# Negative-mode metabolites in caecal contents of conventional, germ-free and colonized germ-free mice after acute restraint stress

This profile covers caecal contents from adult male C57BL/6J mice that were conventional, germ-free, or ex-germ-free colonized from conventional bedding at weaning. Each group included unstressed mice and mice restrained for 15 minutes, culled either immediately or 45 minutes later. Untargeted reversed-phase LC-MS in negative ion mode was used, which favours acids such as bile acids, fatty acids and short-chain acids.

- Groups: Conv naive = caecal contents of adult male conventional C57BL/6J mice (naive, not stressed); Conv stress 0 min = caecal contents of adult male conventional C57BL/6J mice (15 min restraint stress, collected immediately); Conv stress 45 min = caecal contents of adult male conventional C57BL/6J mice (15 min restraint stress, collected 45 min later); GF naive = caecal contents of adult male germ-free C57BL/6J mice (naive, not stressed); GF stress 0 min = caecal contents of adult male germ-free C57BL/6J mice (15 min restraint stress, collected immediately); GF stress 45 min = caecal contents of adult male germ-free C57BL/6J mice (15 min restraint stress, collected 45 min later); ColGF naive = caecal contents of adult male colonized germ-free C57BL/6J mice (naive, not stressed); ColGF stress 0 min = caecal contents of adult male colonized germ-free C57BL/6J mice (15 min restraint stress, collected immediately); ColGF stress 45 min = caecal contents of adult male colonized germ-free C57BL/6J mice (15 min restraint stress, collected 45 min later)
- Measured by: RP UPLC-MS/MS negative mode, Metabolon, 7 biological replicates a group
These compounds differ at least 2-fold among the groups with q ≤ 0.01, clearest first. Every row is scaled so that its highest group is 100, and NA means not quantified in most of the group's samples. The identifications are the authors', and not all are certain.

Metabolite,Conv naive,Conv stress 0 min,Conv stress 45 min,GF naive,GF stress 0 min,GF stress 45 min,ColGF naive,ColGF stress 0 min,ColGF stress 45 min
Cholic acid sulfate,16,28,44,<1,<1,<1,24,100,51
beta-Muricholic acid,53,67,100,<1,<1,<1,93,70,100
Digalactosylglycerol (tentative),<1,<1,<1,96,100,99,<1,<1,<1
FA 15:0,17,100,69,<1,<1,<1,41,61,77
1-Kestose,1,<1,<1,100,97,96,<1,<1,<1
Thymine,76,66,56,<1,3,4,86,100,74
Tauromuricholic acid,2,1,2,100,78,92,2,2,3
Butyric acid or Isobutyric acid,100,86,61,2,3,3,94,49,52
2-Oxindole-3-acetic acid,92,90,100,3,3,3,99,82,77
5-Methyluridine,100,85,82,4,4,3,83,83,82
Isovaleric acid,68,69,100,3,5,5,88,76,70
Taurochenodeoxycholic acid,7,2,3,100,65,68,5,3,6
Valeric acid,75,74,99,1,2,3,100,24,36
Vanilloylglycine,2,1,1,93,100,89,2,2,2
LPG 18:0,51,88,100,4,3,3,74,48,49
"5,6-Dihydrouridine",62,84,100,7,8,6,58,68,70
N-Formylmethionine,83,57,88,7,8,7,100,94,83
Ferulic acid,82,36,32,5,5,6,100,49,23
Dodecanedioic acid,100,66,68,3,3,4,66,15,43
3-Methyl-2-oxopentanoic acid,66,100,100,3,10,11,49,76,55
Taurocholic acid,12,2,3,100,68,72,6,3,7
Indoleacetic acid,22,74,54,6,6,7,48,57,100
2'-Deoxyuridine,100,55,84,9,6,6,76,85,74
N6-Carbamoylthreonyladenosine,12,16,16,93,100,89,10,12,13
MGMG 16:0 (tentative),49,100,68,6,6,6,65,50,72
Indole-3-carboxaldehyde,55,61,67,14,14,17,57,77,100
4-Methyl-2-oxopentanoic acid,65,86,100,6,22,23,53,66,58
LPS 16:0 (tentative),26,100,39,6,4,4,62,39,66
Isoleucylglycine,100,46,69,8,5,5,84,18,56
Undecanedioic acid,100,89,95,12,14,14,72,48,53
Soyasaponin III,28,6,12,100,93,92,19,7,8
Xanthosine,80,100,77,13,21,20,86,92,70
Hexadecanedioic acid,81,90,100,20,16,17,78,66,86
2'-Deoxyinosine,81,78,52,17,8,5,68,95,100
Chenodeoxycholic acid sulfate,9,17,22,4,4,4,18,100,48
Eicosanedioic acid,100,97,76,24,17,18,98,84,88
LPI 18:0,13,12,16,100,65,74,45,21,35
3-Hydroxytetradecanoic acid,95,72,93,20,22,21,76,79,100
LPC 16:0 (tentative),22,22,19,100,69,76,31,18,23
beta-Citrylglutamic acid,9,12,9,98,94,100,8,16,7
Pentadecanoic acid,25,100,55,14,13,12,66,55,62
4-Hydroxyphenylpyruvic acid,39,100,92,7,22,26,31,65,30
Malic acid,53,70,40,13,13,13,69,62,100
Oxalic acid,20,42,28,100,97,98,23,38,19
3-Hydroxydodecanoic acid,67,52,71,24,28,36,72,82,100
MGMG 18:2 (tentative),46,33,20,88,100,85,66,14,16
Deoxyguanosine,81,100,51,19,9,4,58,73,86
2-Methylcitric acid or Homocitric acid,69,81,58,16,20,21,48,100,74
Leucylglycine,100,66,77,14,11,10,74,24,48
3-Hydroxystearic acid,57,100,72,23,15,17,84,68,85
Octadecenedioic acid,67,91,100,23,20,21,81,76,85
N-Acetyl-beta-glucosaminylamine,70,57,100,20,14,16,69,36,57
MG 18:2,29,1,4,11,5,5,100,3,55
Phenylpyruvic acid,46,96,100,10,28,27,34,68,36
Kynurenic acid,97,24,46,17,23,22,100,49,50
2-Hydroxypalmitic acid,41,100,73,18,16,16,79,76,89
LPE 18:0 (tentative),21,23,24,99,86,100,30,25,31
FA 22:3 (tentative),58,86,100,16,15,17,94,84,96
Ethyl alpha-glucopyranoside,100,20,77,31,13,11,53,27,37
Myristic acid,53,88,61,22,19,17,76,65,100
Guanosine,52,100,59,27,11,6,19,42,32
FA 16:1;DC (tentative),74,100,92,32,20,25,73,46,92
Tetradecanedioic acid,71,81,79,21,21,24,100,58,67
LPG 16:0 (tentative),47,86,70,23,18,18,100,53,67
Indole-3-carboxylic acid,100,81,82,30,29,30,82,66,76
LPE P-16:0 (tentative),16,33,29,100,82,95,21,22,41
MG 18:1,42,5,12,11,6,5,100,7,60
Octadecadienedioic acid (tentative),62,100,87,25,21,19,67,53,42
Sebacic acid,85,98,100,24,27,24,79,63,65
Uridine,77,100,99,38,30,28,61,64,65
Pseudouridine,67,93,100,29,25,21,48,57,73
N-Acetylmethionine,35,26,32,95,100,96,38,48,35
Citric acid,47,54,37,100,97,88,53,49,45
N-Formylphenylalanine,79,66,82,38,29,29,100,64,71
LPA 18:1,40,100,42,16,22,19,67,25,33
Thymidine,100,68,70,33,28,27,99,86,90
Uric acid,31,36,48,99,98,100,63,63,46
Sinapic acid,98,78,52,32,31,31,100,68,41
3-Hydroxydecanoic acid,63,78,58,20,45,55,100,95,74
3-Hydroxydodecanedioic acid (tentative),60,76,60,31,36,34,79,100,80
Sulfate (tentative),48,21,63,23,20,20,25,100,69
Azelaic acid,39,62,44,97,100,87,40,44,34
2-Hydroxysebacic acid,36,41,40,94,100,89,39,33,41
Valine,70,71,96,47,31,35,100,69,81
Indolelactic acid,42,51,31,15,17,15,43,100,42
2-Hydroxynervonic acid (tentative),44,60,74,34,31,32,73,100,70
2-Hydroxystearic acid,47,87,76,35,31,34,96,86,100
FA 17:0,37,100,71,35,35,31,71,72,79
FA 22:5,30,58,64,33,26,26,44,100,80
MG 16:0;O (tentative),66,96,90,31,36,34,100,59,95
gamma-Glutamylleucine,44,34,64,100,80,84,59,64,65
4-Hydroxycinnamic acid,100,86,83,43,32,36,83,91,55
FA 10:1 (tentative),52,65,78,25,75,100,89,87,51
LPA 18:2 (tentative),32,87,36,100,98,94,45,61,37
N-Acetyltaurine,48,23,67,28,30,26,32,18,100
13-HODE or 9-HODE,64,54,39,86,84,77,100,63,56
FA 12:2 (tentative),53,69,49,29,76,100,78,83,53
2-Hydroxybehenic acid,45,76,85,42,36,38,78,100,73
Genistein,100,36,26,66,61,50,49,18,20
Arachidonic acid,26,59,94,100,86,80,59,38,64
MG 16:0,70,23,53,49,45,40,96,22,100
Pyrraline,52,46,34,72,66,71,100,48,53
DGMG 16:0 (tentative),37,41,34,98,87,100,41,45,47
Linoleoyl ethanolamide,75,52,49,53,42,48,100,34,80
LPS 18:0 (tentative),39,46,62,100,76,93,50,46,54
DHA,27,56,96,100,91,82,69,52,72
12(13)-EpOME,41,91,42,35,34,31,100,62,59
18-Methylnonadecanoic acid,36,62,43,100,76,72,30,51,66
Ethyl beta-glucopyranoside,100,35,84,28,31,35,61,47,32
FA 14:2 (tentative),62,77,69,39,75,100,84,94,72
FA 20:3,46,89,100,40,40,39,65,64,97
2'-O-Methyluridine,39,43,72,100,84,84,39,61,59
N-Acetylphenylalanine,70,50,67,51,48,50,88,100,85
FA 7:0,46,52,57,27,60,73,100,68,74
FA 18:3,78,47,42,96,100,78,79,55,60
FA 14:1,75,66,100,32,60,66,84,84,88
Daidzein,100,30,37,70,65,62,73,30,27
N-Acetyltyrosine,51,50,57,44,38,42,59,100,72
Vanillic acid,100,53,55,31,39,42,85,80,51
Tyrosylglycine,100,35,52,81,58,45,71,34,60
Linoleic acid,54,58,55,100,100,84,71,63,48
Behenic acid (tentative),45,59,42,94,87,100,63,74,85
gamma-Glutamylisoleucine (tentative),44,49,75,64,59,63,78,88,100
LPA 16:0,44,100,55,39,38,42,85,54,57
"12,13-DiHOME",100,67,61,73,73,66,85,55,45
Syringic acid,86,63,52,94,90,100,93,46,59
EPA,46,57,90,100,75,71,60,47,68
Octadecanedioic acid,100,80,48,82,91,76,98,65,56

Taurine-conjugated bile acids (tauromuricholic, taurocholic and taurochenodeoxycholic acid) dominate in germ-free contents. Unconjugated beta-muricholic acid is near zero there, consistent with bacterial bile salt hydrolases being needed for deconjugation. Fermentation products such as butyric, valeric and isovaleric acid are similarly depleted without microbes, whereas undigested dietary compounds such as 1-kestose and soyasaponin III accumulate.